**Trigeminal ganglion proteome of male and female rats after infraorbital nerve constriction injury**

Male and female Sprague-Dawley rats received either a chronic constriction injury of the infraorbital nerve, made through the mouth, or a sham operation, and their trigeminal ganglia were collected seven days later. This injury is a common rodent model of trigeminal neuralgia and produces facial mechanical allodynia. The trigeminal ganglion holds the cell bodies of the sensory neurons whose axons run in the infraorbital nerve, together with satellite glia, Schwann cells and blood vessels. Comparing injured with sham ganglia in each sex shows how the ganglion proteome responds to peripheral nerve damage.

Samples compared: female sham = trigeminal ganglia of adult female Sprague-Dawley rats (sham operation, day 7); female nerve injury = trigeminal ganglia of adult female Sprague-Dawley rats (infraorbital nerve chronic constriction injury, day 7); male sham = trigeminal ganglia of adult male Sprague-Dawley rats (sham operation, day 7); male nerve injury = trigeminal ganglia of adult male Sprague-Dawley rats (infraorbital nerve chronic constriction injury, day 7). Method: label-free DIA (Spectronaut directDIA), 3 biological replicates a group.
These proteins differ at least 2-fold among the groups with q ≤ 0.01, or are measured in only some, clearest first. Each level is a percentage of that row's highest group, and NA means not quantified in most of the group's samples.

Gene	female sham	female nerve injury	male sham	male nerve injury
Stmn2	40	87	38	100
Gap43	35	90	61	100
Rem2	100	54	68	50
Hspb1	56	100	46	100
Dhfr	44	100	51	87
Ormdl3	71	93	43	100

Stathmin-2, neuromodulin (GAP-43) and heat shock protein beta-1 (HSP27) are classic regeneration-associated proteins that sensory neurons induce after axonal injury, and all three are highest in the injured ganglia of both sexes. Only some of the ganglion's neurons project through the infraorbital nerve, so the ganglion-wide response is diluted by uninjured neurons and non-neuronal cells.